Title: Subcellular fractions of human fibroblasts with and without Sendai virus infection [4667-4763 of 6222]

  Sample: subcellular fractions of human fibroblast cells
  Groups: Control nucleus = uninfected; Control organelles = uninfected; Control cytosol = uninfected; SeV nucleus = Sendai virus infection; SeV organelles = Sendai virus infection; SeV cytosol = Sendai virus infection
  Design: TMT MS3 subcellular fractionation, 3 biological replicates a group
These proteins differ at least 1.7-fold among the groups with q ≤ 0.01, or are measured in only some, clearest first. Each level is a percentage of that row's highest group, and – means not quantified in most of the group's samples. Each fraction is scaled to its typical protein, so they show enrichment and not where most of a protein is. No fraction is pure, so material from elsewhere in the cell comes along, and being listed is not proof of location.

  DENND3 DENN domain-containing protein 3 | Control nucleus = 36, Control organelles = 63, Control cytosol = 100, SeV nucleus = 41, SeV organelles = 63, SeV cytosol = 97
  MEAF6 Chromatin modification-related protein MEAF6 | Control nucleus = 100, Control organelles = 26, Control cytosol = 41, SeV nucleus = 97, SeV organelles = 27, SeV cytosol = 41
  SLC25A32 Solute carrier family 25 member 32 | Control nucleus = 67, Control organelles = 100, Control cytosol = 31, SeV nucleus = 57, SeV organelles = 90, SeV cytosol = 31
  GADD45GIP1 Large ribosomal subunit protein mL64 | Control nucleus = 73, Control organelles = 91, Control cytosol = 36, SeV nucleus = 72, SeV organelles = 100, SeV cytosol = 31
  CLPX ATP-dependent clpX-like chaperone, mitochondrial | Control nucleus = 89, Control organelles = 97, Control cytosol = 32, SeV nucleus = 84, SeV organelles = 100, SeV cytosol = 35
  GUK1 Guanylate kinase | Control nucleus = 40, Control organelles = 45, Control cytosol = 100, SeV nucleus = 40, SeV organelles = 47, SeV cytosol = 99
  FUCA1 Tissue alpha-L-fucosidase | Control nucleus = 35, Control organelles = 100, Control cytosol = 31, SeV nucleus = 30, SeV organelles = 88, SeV cytosol = 35
  CEP76 Centrosomal protein of 76 kDa | Control nucleus = 31, Control organelles = 43, Control cytosol = 86, SeV nucleus = 37, SeV organelles = 47, SeV cytosol = 100
  EHMT2 Histone-lysine N-methyltransferase EHMT2 | Control nucleus = 100, Control organelles = 31, Control cytosol = 43, SeV nucleus = 96, SeV organelles = 31, SeV cytosol = 43
  PCGF2 Polycomb group RING finger protein 2 | Control nucleus = 100, Control organelles = 35, Control cytosol = 47, SeV nucleus = 94, SeV organelles = 24, SeV cytosol = 47
  NUCB2 Nucleobindin-2 | Control nucleus = 42, Control organelles = 100, Control cytosol = 30, SeV nucleus = 41, SeV organelles = 97, SeV cytosol = 35
  NR4A3 Nuclear receptor subfamily 4 group A member 3 | Control nucleus = 57, Control organelles = 21, Control cytosol = 29, SeV nucleus = 100, SeV organelles = 30, SeV cytosol = 33
  RPL36 Large ribosomal subunit protein eL36 | Control nucleus = 51, Control organelles = 97, Control cytosol = 35, SeV nucleus = 52, SeV organelles = 100, SeV cytosol = 29
  TNFAIP2 Tumor necrosis factor alpha-induced protein 2 | Control nucleus = 29, Control organelles = 42, Control cytosol = 28, SeV nucleus = 53, SeV organelles = 100, SeV cytosol = 46
  POLE2 DNA polymerase epsilon subunit 2 | Control nucleus = 93, Control organelles = 38, Control cytosol = 82, SeV nucleus = 100, SeV organelles = 33, SeV cytosol = 94
  CNOT10 CCR4-NOT transcription complex subunit 10 | Control nucleus = 44, Control organelles = 92, Control cytosol = 46, SeV nucleus = 42, SeV organelles = 100, SeV cytosol = 45
  HIBADH 3-hydroxyisobutyrate dehydrogenase, mitochondrial | Control nucleus = 85, Control organelles = 100, Control cytosol = 36, SeV nucleus = 84, SeV organelles = 86, SeV cytosol = 34
  AKAP1 A-kinase anchor protein 1, mitochondrial | Control nucleus = 78, Control organelles = 100, Control cytosol = 32, SeV nucleus = 68, SeV organelles = 85, SeV cytosol = 40
  TUBGCP2 Gamma-tubulin complex component 2 | Control nucleus = 44, Control organelles = 100, Control cytosol = 43, SeV nucleus = 42, SeV organelles = 98, SeV cytosol = 46
  RPS24 Small ribosomal subunit protein eS24 | Control nucleus = 46, Control organelles = 96, Control cytosol = 45, SeV nucleus = 46, SeV organelles = 100, SeV cytosol = 41
  GALNT10 Polypeptide N-acetylgalactosaminyltransferase 10 | Control nucleus = 40, Control organelles = 100, Control cytosol = 28, SeV nucleus = 41, SeV organelles = 94, SeV cytosol = 23
  SNX3 Sorting nexin-3 | Control nucleus = 44, Control organelles = 100, Control cytosol = 94, SeV nucleus = 41, SeV organelles = 100, SeV cytosol = 91
  RNF25 E3 ubiquitin-protein ligase RNF25 | Control nucleus = 37, Control organelles = 43, Control cytosol = 100, SeV nucleus = 39, SeV organelles = 44, SeV cytosol = 88
  C17orf75 Protein Njmu-R1 | Control nucleus = 38, Control organelles = 100, Control cytosol = 70, SeV nucleus = 36, SeV organelles = 100, SeV cytosol = 68
  TTC39B Tetratricopeptide repeat protein 39B | Control nucleus = 26, Control organelles = 36, Control cytosol = 54, SeV nucleus = 24, SeV organelles = 34, SeV cytosol = 100
  VKORC1 Vitamin K epoxide reductase complex subunit 1 | Control nucleus = 92, Control organelles = 81, Control cytosol = 33, SeV nucleus = 79, SeV organelles = 100, SeV cytosol = 20
  PSMD13 26S proteasome non-ATPase regulatory subunit 13 | Control nucleus = 44, Control organelles = 39, Control cytosol = 88, SeV nucleus = 45, SeV organelles = 36, SeV cytosol = 100
  USP9Y Ubiquitin carboxyl-terminal hydrolase 9Y | Control nucleus = 21, Control organelles = 35, Control cytosol = 100, SeV nucleus = 19, SeV organelles = 38, SeV cytosol = 95
  FAM76B Protein FAM76B | Control nucleus = 99, Control organelles = 48, Control cytosol = 23, SeV nucleus = 100, SeV organelles = 27, SeV cytosol = 20
  CAMSAP1 Calmodulin-regulated spectrin-associated protein 1 | Control nucleus = 39, Control organelles = 74, Control cytosol = 100, SeV nucleus = 41, SeV organelles = 81, SeV cytosol = 97
  PTPN9 Tyrosine-protein phosphatase non-receptor type 9 | Control nucleus = 40, Control organelles = 100, Control cytosol = 65, SeV nucleus = 36, SeV organelles = 97, SeV cytosol = 62
  VPS37C Vacuolar protein sorting-associated protein 37C | Control nucleus = 36, Control organelles = 48, Control cytosol = 89, SeV nucleus = 35, SeV organelles = 51, SeV cytosol = 100
  EXOC3 Exocyst complex component 3 | Control nucleus = 74, Control organelles = 100, Control cytosol = 42, SeV nucleus = 76, SeV organelles = 97, SeV cytosol = 38
  EPB41L1 Band 4.1-like protein 1 | Control nucleus = 62, Control organelles = 94, Control cytosol = 36, SeV nucleus = 66, SeV organelles = 100, SeV cytosol = 38
  TK2 Thymidine kinase 2, mitochondrial | Control nucleus = 88, Control organelles = 100, Control cytosol = 38, SeV nucleus = 87, SeV organelles = 96, SeV cytosol = 36
  GON4L GON-4-like protein | Control nucleus = 99, Control organelles = 31, Control cytosol = 35, SeV nucleus = 100, SeV organelles = 24, SeV cytosol = 31
  LSM14A Protein LSM14 homolog A | Control nucleus = 35, Control organelles = 70, Control cytosol = 100, SeV nucleus = 40, SeV organelles = 71, SeV cytosol = 82
  TJP2 Tight junction protein 2 | Control nucleus = 41, Control organelles = 49, Control cytosol = 100, SeV nucleus = 46, SeV organelles = 50, SeV cytosol = 95
  SAYSD1 SAYSvFN domain-containing protein 1 | Control nucleus = 79, Control organelles = 100, Control cytosol = 37, SeV nucleus = 87, SeV organelles = 96, SeV cytosol = 27
  DICER1 Endoribonuclease Dicer | Control nucleus = 41, Control organelles = 73, Control cytosol = 99, SeV nucleus = 43, SeV organelles = 82, SeV cytosol = 100
  FKBP10 Peptidyl-prolyl cis-trans isomerase FKBP10 | Control nucleus = 84, Control organelles = 96, Control cytosol = 45, SeV nucleus = 81, SeV organelles = 100, SeV cytosol = 48
  CWF19L1 CWF19-like protein 1 | Control nucleus = 100, Control organelles = 38, Control cytosol = 54, SeV nucleus = 100, SeV organelles = 38, SeV cytosol = 57
  DDX59 Probable ATP-dependent RNA helicase DDX59 | Control nucleus = 100, Control organelles = 38, Control cytosol = 83, SeV nucleus = 96, SeV organelles = 39, SeV cytosol = 94
  RPL29 Large ribosomal subunit protein eL29 | Control nucleus = 50, Control organelles = 97, Control cytosol = 45, SeV nucleus = 50, SeV organelles = 100, SeV cytosol = 43
  SDF2 Stromal cell-derived factor 2 | Control nucleus = 95, Control organelles = 100, Control cytosol = 38, SeV nucleus = 88, SeV organelles = 98, SeV cytosol = 39
  CWC22 Pre-mRNA-splicing factor CWC22 homolog | Control nucleus = 100, Control organelles = 33, Control cytosol = 69, SeV nucleus = 98, SeV organelles = 32, SeV cytosol = 71
  ZNHIT6 Box C/D snoRNA protein 1 | Control nucleus = 94, Control organelles = 37, Control cytosol = 56, SeV nucleus = 100, SeV organelles = 30, SeV cytosol = 60
  PLD3 5'-3' exonuclease PLD3 | Control nucleus = 34, Control organelles = 90, Control cytosol = 34, SeV nucleus = 36, SeV organelles = 100, SeV cytosol = 42
  SEC11A Signal peptidase complex catalytic subunit SEC11A | Control nucleus = 100, Control organelles = 95, Control cytosol = 25, SeV nucleus = 98, SeV organelles = 92, SeV cytosol = 22
  RAB31 Ras-related protein Rab-31 | Control nucleus = 57, Control organelles = 100, Control cytosol = 28, SeV nucleus = 53, SeV organelles = 93, SeV cytosol = 31
  RINT1 RAD50-interacting protein 1 | Control nucleus = 59, Control organelles = 100, Control cytosol = 27, SeV nucleus = 54, SeV organelles = 96, SeV cytosol = 35
  SLC4A2 Anion exchange protein 2 | Control nucleus = 74, Control organelles = 98, Control cytosol = 35, SeV nucleus = 74, SeV organelles = 100, SeV cytosol = 31
  RPL30 Large ribosomal subunit protein eL30 | Control nucleus = 59, Control organelles = 99, Control cytosol = 41, SeV nucleus = 66, SeV organelles = 100, SeV cytosol = 34
  FSTL1 Follistatin-related protein 1 | Control nucleus = 67, Control organelles = 100, Control cytosol = 41, SeV nucleus = 66, SeV organelles = 90, SeV cytosol = 37
  ME2 NAD-dependent malic enzyme, mitochondrial | Control nucleus = 82, Control organelles = 100, Control cytosol = 39, SeV nucleus = 82, SeV organelles = 83, SeV cytosol = 40
  COLEC12 Collectin-12 | Control nucleus = 48, Control organelles = 100, Control cytosol = 26, SeV nucleus = 35, SeV organelles = 99, SeV cytosol = 29
  GNL3L Guanine nucleotide-binding protein-like 3-like protein | Control nucleus = 99, Control organelles = 42, Control cytosol = 57, SeV nucleus = 100, SeV organelles = 39, SeV cytosol = 54
  STAU1 Double-stranded RNA-binding protein Staufen homolog 1 | Control nucleus = 47, Control organelles = 100, Control cytosol = 40, SeV nucleus = 47, SeV organelles = 98, SeV cytosol = 42
  RPL27A Large ribosomal subunit protein uL15 | Control nucleus = 58, Control organelles = 100, Control cytosol = 42, SeV nucleus = 68, SeV organelles = 96, SeV cytosol = 37
  ITPR2 Inositol 1,4,5-trisphosphate-gated calcium channel ITPR2 | Control nucleus = 92, Control organelles = 100, Control cytosol = 32, SeV nucleus = 90, SeV organelles = 99, SeV cytosol = 33
  THBS1 Thrombospondin-1 | Control nucleus = 58, Control organelles = 100, Control cytosol = 53, SeV nucleus = 47, SeV organelles = 88, SeV cytosol = 46
  NSD1 Histone-lysine N-methyltransferase, H3 lysine-36 specific | Control nucleus = 90, Control organelles = 36, Control cytosol = 29, SeV nucleus = 100, SeV organelles = 30, SeV cytosol = 26
  GPX7 Glutathione peroxidase 7 | Control nucleus = 100, Control organelles = 96, Control cytosol = 38, SeV nucleus = 100, SeV organelles = 96, SeV cytosol = 39
  ZCCHC24 Zinc finger CCHC domain-containing protein 24 | Control nucleus = 48, Control organelles = 100, Control cytosol = 35, SeV nucleus = 51, SeV organelles = 99, SeV cytosol = 38
  HAUS1 HAUS augmin-like complex subunit 1 | Control nucleus = 32, Control organelles = 54, Control cytosol = 100, SeV nucleus = 29, SeV organelles = 55, SeV cytosol = 89
  CXXC1 CXXC-type zinc finger protein 1 | Control nucleus = 100, Control organelles = 26, Control cytosol = 28, SeV nucleus = 87, SeV organelles = 25, SeV cytosol = 27
  POLR2J DNA-directed RNA polymerase II subunit RPB11-a | Control nucleus = 99, Control organelles = 42, Control cytosol = 94, SeV nucleus = 100, SeV organelles = 38, SeV cytosol = 93
  EIF3I Eukaryotic translation initiation factor 3 subunit I | Control nucleus = 42, Control organelles = 76, Control cytosol = 99, SeV nucleus = 42, SeV organelles = 76, SeV cytosol = 100
  UBAP2L Ubiquitin-associated protein 2-like | Control nucleus = 54, Control organelles = 84, Control cytosol = 50, SeV nucleus = 52, SeV organelles = 100, SeV cytosol = 34
  DKK1 Dickkopf-related protein 1 | Control nucleus = 49, Control organelles = 100, Control cytosol = 30, SeV nucleus = 35, SeV organelles = 81, SeV cytosol = 31
  GDAP2 Ganglioside-induced differentiation-associated protein 2 | Control nucleus = 36, Control organelles = 93, Control cytosol = 76, SeV nucleus = 35, SeV organelles = 100, SeV cytosol = 80
  RPL13A Large ribosomal subunit protein uL13 | Control nucleus = 48, Control organelles = 97, Control cytosol = 38, SeV nucleus = 48, SeV organelles = 100, SeV cytosol = 35
  AEBP1 Adipocyte enhancer-binding protein 1 | Control nucleus = 52, Control organelles = 82, Control cytosol = 36, SeV nucleus = 49, SeV organelles = 100, SeV cytosol = 35
  ITGBL1 Integrin beta-like protein 1 | Control nucleus = 81, Control organelles = 100, Control cytosol = 35, SeV nucleus = 74, SeV organelles = 100, SeV cytosol = 41
  POLI DNA polymerase iota | Control nucleus = 47, Control organelles = 33, Control cytosol = 96, SeV nucleus = 40, SeV organelles = 32, SeV cytosol = 100
  FBXL6 F-box/LRR-repeat protein 6 | Control nucleus = 97, Control organelles = 40, Control cytosol = 38, SeV nucleus = 100, SeV organelles = 35, SeV cytosol = 43
  RBMX2 RNA-binding motif protein, X-linked 2 | Control nucleus = 100, Control organelles = 43, Control cytosol = 22, SeV nucleus = 84, SeV organelles = 38, SeV cytosol = 19
  LMOD1 Leiomodin-1 | Control nucleus = 42, Control organelles = 100, Control cytosol = 75, SeV nucleus = 37, SeV organelles = 94, SeV cytosol = 70
  NRBP2 Nuclear receptor-binding protein 2 | Control nucleus = 29, Control organelles = 37, Control cytosol = 75, SeV nucleus = 31, SeV organelles = 35, SeV cytosol = 100
  PHF23 PHD finger protein 23 | Control nucleus = 86, Control organelles = 27, Control cytosol = 100, SeV nucleus = 68, SeV organelles = 22, SeV cytosol = 91
  BCKDHA 2-oxoisovalerate dehydrogenase subunit alpha, mitochondrial | Control nucleus = 67, Control organelles = 100, Control cytosol = 35, SeV nucleus = 65, SeV organelles = 84, SeV cytosol = 35
  SCD Stearoyl-CoA desaturase | Control nucleus = 67, Control organelles = 100, Control cytosol = 28, SeV nucleus = 76, SeV organelles = 75, SeV cytosol = 22
  ARRB1 Beta-arrestin-1 | Control nucleus = 40, Control organelles = 39, Control cytosol = 98, SeV nucleus = 39, SeV organelles = 40, SeV cytosol = 100
  RPS25 Small ribosomal subunit protein eS25 | Control nucleus = 55, Control organelles = 100, Control cytosol = 44, SeV nucleus = 51, SeV organelles = 93, SeV cytosol = 43
  METTL16 RNA N(6)-adenosine-methyltransferase METTL16 | Control nucleus = 73, Control organelles = 30, Control cytosol = 88, SeV nucleus = 70, SeV organelles = 31, SeV cytosol = 100
  ATRN Attractin | Control nucleus = 87, Control organelles = 100, Control cytosol = 36, SeV nucleus = 84, SeV organelles = 98, SeV cytosol = 38
  POLE DNA polymerase epsilon catalytic subunit A | Control nucleus = 94, Control organelles = 37, Control cytosol = 100, SeV nucleus = 83, SeV organelles = 38, SeV cytosol = 95
  ALDH2 Aldehyde dehydrogenase, mitochondrial | Control nucleus = 81, Control organelles = 100, Control cytosol = 43, SeV nucleus = 70, SeV organelles = 89, SeV cytosol = 44
  FGD1 FYVE, RhoGEF and PH domain-containing protein 1 | Control nucleus = 38, Control organelles = 43, Control cytosol = 100, SeV nucleus = 35, SeV organelles = 42, SeV cytosol = 96
  SENP6 Sentrin-specific protease 6 | Control nucleus = 89, Control organelles = 37, Control cytosol = 47, SeV nucleus = 100, SeV organelles = 31, SeV cytosol = 43
  ANK1 Ankyrin-1 | Control nucleus = 46, Control organelles = 63, Control cytosol = 98, SeV nucleus = 44, SeV organelles = 59, SeV cytosol = 100
  PFKFB3 6-phosphofructo-2-kinase/fructose-2,6-bisphosphatase 3 | Control nucleus = 34, Control organelles = 29, Control cytosol = 92, SeV nucleus = 37, SeV organelles = 32, SeV cytosol = 100
  MTMR1 Phosphatidylinositol-3-phosphate phosphatase MTMR1 | Control nucleus = 40, Control organelles = 55, Control cytosol = 89, SeV nucleus = 38, SeV organelles = 59, SeV cytosol = 100
  FMN2 Formin-2 | Control nucleus = 84, Control organelles = 100, Control cytosol = 37, SeV nucleus = 80, SeV organelles = 96, SeV cytosol = 38
  TOMM34 Mitochondrial import receptor subunit TOM34 | Control nucleus = 45, Control organelles = 65, Control cytosol = 95, SeV nucleus = 42, SeV organelles = 66, SeV cytosol = 100
  COMMD8 COMM domain-containing protein 8 | Control nucleus = 43, Control organelles = 100, Control cytosol = 96, SeV nucleus = 40, SeV organelles = 99, SeV cytosol = 93
  G3BP2 Ras GTPase-activating protein-binding protein 2 | Control nucleus = 58, Control organelles = 100, Control cytosol = 47, SeV nucleus = 58, SeV organelles = 99, SeV cytosol = 41